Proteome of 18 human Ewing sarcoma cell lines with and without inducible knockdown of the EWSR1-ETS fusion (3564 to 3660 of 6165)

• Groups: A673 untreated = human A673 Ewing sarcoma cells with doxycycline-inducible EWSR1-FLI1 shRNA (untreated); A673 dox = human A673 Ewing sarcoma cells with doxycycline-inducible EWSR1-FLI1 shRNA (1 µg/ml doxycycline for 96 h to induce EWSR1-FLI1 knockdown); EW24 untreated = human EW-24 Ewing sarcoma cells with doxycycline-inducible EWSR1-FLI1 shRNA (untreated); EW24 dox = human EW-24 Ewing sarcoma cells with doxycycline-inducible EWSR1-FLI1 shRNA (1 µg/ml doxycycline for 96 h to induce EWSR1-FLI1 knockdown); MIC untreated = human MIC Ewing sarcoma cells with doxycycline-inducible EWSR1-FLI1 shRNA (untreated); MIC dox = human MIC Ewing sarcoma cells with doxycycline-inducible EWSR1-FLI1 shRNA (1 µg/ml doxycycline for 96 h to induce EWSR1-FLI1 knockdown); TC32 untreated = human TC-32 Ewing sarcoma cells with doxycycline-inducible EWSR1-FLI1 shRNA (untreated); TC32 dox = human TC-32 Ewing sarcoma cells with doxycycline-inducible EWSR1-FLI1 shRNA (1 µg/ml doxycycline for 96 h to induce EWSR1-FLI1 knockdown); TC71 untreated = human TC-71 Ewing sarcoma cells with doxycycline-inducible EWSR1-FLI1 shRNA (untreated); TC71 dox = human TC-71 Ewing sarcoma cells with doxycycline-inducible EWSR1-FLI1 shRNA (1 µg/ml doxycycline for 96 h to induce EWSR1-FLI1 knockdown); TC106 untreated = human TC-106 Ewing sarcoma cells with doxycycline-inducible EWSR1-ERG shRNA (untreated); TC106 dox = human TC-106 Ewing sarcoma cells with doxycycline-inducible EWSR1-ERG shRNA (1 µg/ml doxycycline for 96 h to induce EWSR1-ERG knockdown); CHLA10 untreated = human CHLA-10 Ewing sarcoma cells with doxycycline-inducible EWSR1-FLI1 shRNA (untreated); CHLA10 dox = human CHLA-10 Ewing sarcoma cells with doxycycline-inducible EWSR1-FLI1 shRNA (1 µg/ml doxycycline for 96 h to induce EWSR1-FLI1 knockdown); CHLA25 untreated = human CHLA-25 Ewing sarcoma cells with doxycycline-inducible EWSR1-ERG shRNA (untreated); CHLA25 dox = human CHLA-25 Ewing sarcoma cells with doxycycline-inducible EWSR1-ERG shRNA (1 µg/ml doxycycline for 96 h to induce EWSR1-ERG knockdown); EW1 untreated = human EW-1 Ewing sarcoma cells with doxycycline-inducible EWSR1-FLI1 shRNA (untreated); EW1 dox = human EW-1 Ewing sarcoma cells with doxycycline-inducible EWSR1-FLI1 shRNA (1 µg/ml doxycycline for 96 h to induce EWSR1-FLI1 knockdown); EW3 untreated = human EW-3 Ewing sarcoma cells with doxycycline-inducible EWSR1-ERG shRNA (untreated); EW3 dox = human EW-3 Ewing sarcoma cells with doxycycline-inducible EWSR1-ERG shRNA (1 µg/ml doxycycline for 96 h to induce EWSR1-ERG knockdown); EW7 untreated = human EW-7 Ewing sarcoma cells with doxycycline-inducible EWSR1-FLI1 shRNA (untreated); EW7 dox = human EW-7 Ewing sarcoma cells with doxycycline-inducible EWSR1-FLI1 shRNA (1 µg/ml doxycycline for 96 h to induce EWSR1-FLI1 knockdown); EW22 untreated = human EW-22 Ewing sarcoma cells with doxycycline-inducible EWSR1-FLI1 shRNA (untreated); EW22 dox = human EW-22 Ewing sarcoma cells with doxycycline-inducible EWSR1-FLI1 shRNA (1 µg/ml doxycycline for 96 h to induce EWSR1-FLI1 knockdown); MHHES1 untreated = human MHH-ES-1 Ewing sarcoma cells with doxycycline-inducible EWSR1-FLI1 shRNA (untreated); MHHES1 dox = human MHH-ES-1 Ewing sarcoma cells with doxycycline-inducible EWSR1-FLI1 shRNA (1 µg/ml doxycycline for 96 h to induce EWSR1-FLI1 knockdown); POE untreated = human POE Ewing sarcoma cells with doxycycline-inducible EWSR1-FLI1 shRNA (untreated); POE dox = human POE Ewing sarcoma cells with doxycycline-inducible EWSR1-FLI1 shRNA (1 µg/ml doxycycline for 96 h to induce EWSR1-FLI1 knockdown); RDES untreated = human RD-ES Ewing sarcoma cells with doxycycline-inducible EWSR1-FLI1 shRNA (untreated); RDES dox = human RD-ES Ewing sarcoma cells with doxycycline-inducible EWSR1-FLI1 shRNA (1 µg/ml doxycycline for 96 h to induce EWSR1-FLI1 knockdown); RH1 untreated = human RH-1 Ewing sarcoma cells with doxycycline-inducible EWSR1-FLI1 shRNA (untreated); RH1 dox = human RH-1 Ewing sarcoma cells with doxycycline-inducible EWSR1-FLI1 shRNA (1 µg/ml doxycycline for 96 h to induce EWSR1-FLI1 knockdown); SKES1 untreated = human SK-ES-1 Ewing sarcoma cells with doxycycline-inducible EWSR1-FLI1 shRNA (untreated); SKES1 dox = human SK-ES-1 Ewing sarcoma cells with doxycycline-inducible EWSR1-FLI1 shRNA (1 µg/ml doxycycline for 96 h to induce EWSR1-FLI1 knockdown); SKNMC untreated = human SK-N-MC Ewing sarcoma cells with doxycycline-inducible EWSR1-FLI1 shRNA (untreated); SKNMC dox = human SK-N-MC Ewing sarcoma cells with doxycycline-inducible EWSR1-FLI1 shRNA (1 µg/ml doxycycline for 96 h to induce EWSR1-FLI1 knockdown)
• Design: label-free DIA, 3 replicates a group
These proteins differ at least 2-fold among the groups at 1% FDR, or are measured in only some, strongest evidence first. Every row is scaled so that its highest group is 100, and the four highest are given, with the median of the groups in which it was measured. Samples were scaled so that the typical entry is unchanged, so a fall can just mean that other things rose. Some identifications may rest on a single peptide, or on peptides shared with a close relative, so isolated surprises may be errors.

LMNB2: A673 dox (100), CHLA10 dox (98), RDES dox (92), CHLA10 untreated (89), median of 36 (55); SMAD3: EW22 untreated (100), MIC dox (91), EW22 dox (86), MIC untreated (83), median of 10 (20); LXN: A673 dox (100), TC32 dox (90), TC32 untreated (60), EW22 dox (30), median of 10 (16); BBS9: RDES dox (100), MHHES1 untreated (100), RH1 untreated (98), RDES untreated (90), median of 36 (52); TIMM44: CHLA10 dox (100), CHLA10 untreated (93), MHHES1 dox (89), EW1 dox (82), median of 36 (49); RAB3B: CHLA25 untreated (100), CHLA25 dox (88), RDES dox (81), A673 untreated (65), median of 16 (22); DLG3: POE dox (100), POE untreated (87), CHLA10 dox (82), CHLA10 untreated (75), median of 16 (54); ABHD16A: CHLA10 dox (100), EW22 dox (99), CHLA10 untreated (93), EW22 untreated (92), median of 30 (50); AKR7A2: SKNMC dox (100), RH1 dox (92), EW7 dox (89), EW22 dox (86), median of 36 (50); TATDN1: EW1 dox (100), EW1 untreated (100), TC71 dox (64), TC71 untreated (48), median of 36 (22); GEMIN4: EW1 untreated (100), EW1 dox (90), MIC untreated (82), MIC dox (81), median of 36 (54); DCAF7: EW3 dox (100), RDES untreated (94), RDES dox (93), CHLA10 untreated (92), median of 36 (46); OBI1: CHLA25 untreated (100), CHLA25 dox (64), SKNMC untreated (27), EW22 untreated (23), median of 8 (23); MYH14: RDES untreated (100), RDES dox (92), EW7 dox (90), TC32 dox (88), median of 36 (46).
IMPACT: RH1 dox (100), POE dox (98), POE untreated (96), TC71 untreated (92), median of 16 (63); CSDE1: POE untreated (100), EW24 untreated (82), SKES1 untreated (80), RH1 untreated (78), median of 36 (59); TM9SF3: EW7 dox (100), CHLA25 dox (99), RDES dox (96), EW7 untreated (85), median of 36 (52); CDC42: RDES dox (100), EW7 dox (87), RDES untreated (77), EW7 untreated (74), median of 36 (55); VWA5A: RH1 untreated (100), RH1 dox (95), A673 untreated (12), EW22 untreated (11), median of 8 (10); FKBP8: CHLA25 dox (100), CHLA25 untreated (90), SKNMC dox (69), RH1 dox (65), median of 36 (51); ATP5MG: TC71 untreated (100), TC71 dox (94), RH1 dox (92), TC106 dox (92), median of 36 (69); ALAD: POE untreated (100), POE dox (92), SKNMC dox (91), SKES1 dox (86), median of 28 (50); MMS22L: TC106 untreated (100), CHLA25 untreated (100), EW7 dox (99), RDES dox (97), median of 36 (64); CBX3: CHLA10 dox (100), CHLA10 untreated (85), MIC dox (66), MIC untreated (65), median of 36 (46); PBLD: CHLA25 dox (100), EW7 dox (67), CHLA25 untreated (65), A673 dox (58), median of 20 (21); ADISSP: CHLA25 dox (100), EW22 untreated (96), EW22 dox (86), CHLA25 untreated (78), median of 36 (58); SMC2: RH1 untreated (100), A673 untreated (94), SKES1 untreated (90), MIC untreated (86), median of 36 (59); EXOSC6: TC71 untreated (100), TC71 dox (94), EW7 dox (81), EW7 untreated (79), median of 36 (62).
NSD2: RH1 dox (100), RH1 untreated (98), EW7 untreated (89), MIC untreated (76), median of 36 (33); YARS1: TC106 dox (100), SKNMC untreated (99), CHLA25 dox (92), RDES dox (90), median of 36 (63); ARHGAP21: EW3 dox (100), EW3 untreated (75), CHLA25 dox (59), CHLA25 untreated (54), median of 8 (15); TBCA: TC106 dox (100), SKNMC untreated (96), SKNMC dox (75), EW3 dox (69), median of 36 (44); SPRYD7: EW1 dox (100), TC106 dox (90), EW1 untreated (87), TC106 untreated (78), median of 10 (21); CSTF3: TC106 untreated (100), RDES dox (98), TC106 dox (89), SKNMC dox (85), median of 36 (65); PDPR: SKNMC dox (100), EW22 dox (93), RDES dox (90), EW1 dox (89), median of 36 (49); VIRMA: CHLA10 dox (100), MIC dox (97), MIC untreated (91), SKNMC dox (90), median of 36 (56); LEMD3: EW24 dox (100), EW7 dox (96), EW7 untreated (96), EW24 untreated (87), median of 36 (57); ABCB6: TC106 dox (100), CHLA25 untreated (94), CHLA25 dox (86), TC106 untreated (84), median of 36 (55); CIAPIN1: EW22 dox (100), RDES dox (98), MHHES1 dox (97), EW22 untreated (95), median of 36 (67); RTN1: CHLA25 dox (100), A673 dox (94), CHLA25 untreated (91), SKNMC untreated (89), median of 36 (46); LEPROTL1: TC32 untreated (100), CHLA25 dox (86), TC32 dox (86), CHLA25 untreated (70), median of 34 (38); ATP2A2: SKNMC dox (100), SKNMC untreated (98), EW7 dox (98), EW24 dox (89), median of 36 (63).
CCDC43: POE untreated (100), POE dox (83), EW24 untreated (75), EW24 dox (72), median of 32 (48); ATP6AP1: EW22 dox (100), CHLA10 dox (96), CHLA10 untreated (89), EW7 untreated (87), median of 32 (53); EXOC7: EW3 untreated (100), EW3 dox (97), MIC dox (97), EW22 untreated (97), median of 36 (78); GABARAPL2: CHLA25 dox (100), CHLA25 untreated (87), TC106 dox (46), TC106 untreated (43), median of 14 (30); DENND4C: MIC untreated (100), MIC dox (93), CHLA10 dox (66), CHLA10 untreated (62), median of 8 (14); APPL2: POE dox (100), POE untreated (68), SKES1 dox (29), A673 dox (22), median of 12 (20); NUF2: TC106 dox (100), TC106 untreated (94), EW22 dox (69), EW22 untreated (64), median of 34 (26); MTCH2: A673 dox (100), A673 untreated (88), CHLA25 dox (87), RDES dox (87), median of 36 (49); SOD2: CHLA25 untreated (100), TC106 dox (92), CHLA25 dox (81), TC106 untreated (77), median of 32 (36); CDK9: POE dox (100), POE untreated (97), EW22 dox (82), EW22 untreated (80), median of 36 (50); DDX6: RH1 untreated (100), MHHES1 untreated (95), RH1 dox (89), MHHES1 dox (86), median of 36 (59); AP1M1: A673 dox (100), CHLA25 dox (96), CHLA10 untreated (93), CHLA10 dox (90), median of 36 (59); WASHC4: POE dox (100), SKNMC untreated (98), SKES1 dox (97), POE untreated (95), median of 36 (60); PFAS: SKNMC untreated (100), EW1 untreated (94), TC71 untreated (94), RH1 untreated (87), median of 36 (70).
CBX5: CHLA10 dox (100), CHLA10 untreated (97), MIC untreated (78), MIC dox (73), median of 36 (43); SYP: CHLA25 dox (100), CHLA25 untreated (47), EW3 dox (27), CHLA10 untreated (27), median of 8 (19); SNIP1: CHLA10 dox (100), CHLA10 untreated (91), EW22 untreated (69), EW22 dox (60), median of 18 (33); ANP32A: EW22 dox (100), POE dox (92), CHLA25 untreated (89), EW3 dox (89), median of 36 (60); SAP30BP: MIC dox (100), MIC untreated (99), SKES1 dox (97), SKES1 untreated (97), median of 36 (69); BTF3: EW1 untreated (100), SKNMC untreated (91), TC71 untreated (89), EW1 dox (86), median of 36 (58); RPN1: A673 dox (100), POE untreated (81), RDES dox (76), A673 untreated (74), median of 36 (57); PMPCB: SKES1 dox (100), SKES1 untreated (85), TC71 dox (80), CHLA10 dox (76), median of 36 (52); PLTP: TC71 dox (100), TC71 untreated (70), RH1 dox (45), EW1 dox (44), median of 18 (28); RPS6KA4: EW3 dox (100), EW3 untreated (81), A673 dox (72), EW24 untreated (69), median of 16 (60); MRPS28: TC71 dox (100), A673 dox (92), A673 untreated (85), TC32 untreated (77), median of 36 (54); XPO1: TC106 dox (100), RDES untreated (78), TC32 dox (78), RDES dox (77), median of 36 (60); CUL2: RDES dox (100), EW7 untreated (88), EW7 dox (87), CHLA25 dox (78), median of 36 (50); C1orf122: EW22 untreated (100), EW22 dox (79), SKNMC untreated (41), SKNMC dox (40), median of 12 (13).
PABPN1: MIC dox (100), MIC untreated (96), SKES1 dox (82), EW3 untreated (78), median of 36 (57); TCOF1: SKNMC dox (100), SKNMC untreated (93), RDES dox (91), RDES untreated (90), median of 36 (66); IWS1: RH1 untreated (100), RH1 dox (99), POE untreated (86), POE dox (86), median of 36 (58); BOP1: TC106 dox (100), TC106 untreated (92), RDES untreated (75), MIC untreated (68), median of 36 (56); CLMP: EW7 dox (100), EW7 untreated (65), SKNMC untreated (52), A673 dox (52), median of 18 (40); UBFD1: POE untreated (100), EW22 untreated (93), MHHES1 dox (88), EW22 dox (88), median of 36 (55); ELMO2: TC32 untreated (100), EW24 dox (39), RDES dox (33), EW24 untreated (32), median of 14 (20); CHAF1A: EW1 untreated (100), TC106 untreated (76), EW1 dox (66), RH1 untreated (64), median of 36 (33); RSU1: A673 dox (100), TC106 dox (95), CHLA25 dox (92), RDES dox (89), median of 36 (49); RAB11FIP5: MHHES1 dox (100), MHHES1 untreated (70), RH1 dox (53), A673 dox (49), median of 10 (49); DARS1: RH1 dox (100), RH1 untreated (94), TC71 untreated (68), MIC dox (67), median of 36 (52); LYST: TC32 dox (100), EW22 dox (64), TC32 untreated (63), EW22 untreated (47), median of 30 (25); ENO2: CHLA25 dox (100), CHLA25 untreated (93), MIC dox (52), MHHES1 dox (51), median of 36 (27); PSMC2: RDES dox (100), RDES untreated (72), EW7 dox (54), MHHES1 dox (52), median of 36 (41).
ARF1: EW7 dox (100), EW3 dox (93), TC32 untreated (90), TC32 dox (85), median of 36 (42); UFL1: MHHES1 dox (100), POE dox (92), SKNMC dox (91), EW1 dox (90), median of 36 (71); PAICS: TC71 untreated (100), RH1 untreated (94), RH1 dox (92), SKNMC untreated (91), median of 36 (70); SNX1: MIC dox (100), MIC untreated (92), POE untreated (81), CHLA25 dox (81), median of 36 (56); PPIA: SKNMC untreated (100), TC106 untreated (83), SKNMC dox (81), CHLA10 untreated (80), median of 36 (45); SNRPC: EW7 dox (100), CHLA10 untreated (94), TC71 dox (88), TC32 dox (86), median of 36 (53); NMRAL1: EW3 untreated (100), CHLA25 untreated (99), SKES1 untreated (90), SKES1 dox (87), median of 22 (66); ARMC8: RDES dox (100), MIC dox (86), MIC untreated (84), TC106 dox (83), median of 36 (51); SPCS3: TC106 untreated (100), TC71 untreated (96), TC71 dox (92), RDES dox (83), median of 36 (58); ESS2: CHLA10 untreated (100), CHLA10 dox (99), RDES untreated (48), RDES dox (34), median of 10 (24); TRMT112: TC106 dox (100), TC106 untreated (96), A673 dox (77), EW7 untreated (60), median of 36 (26); EMC2: TC71 dox (100), TC71 untreated (98), EW1 dox (92), EW1 untreated (86), median of 36 (60); FBXO3: TC106 untreated (100), TC106 dox (89), A673 untreated (86), EW22 dox (81), median of 30 (53).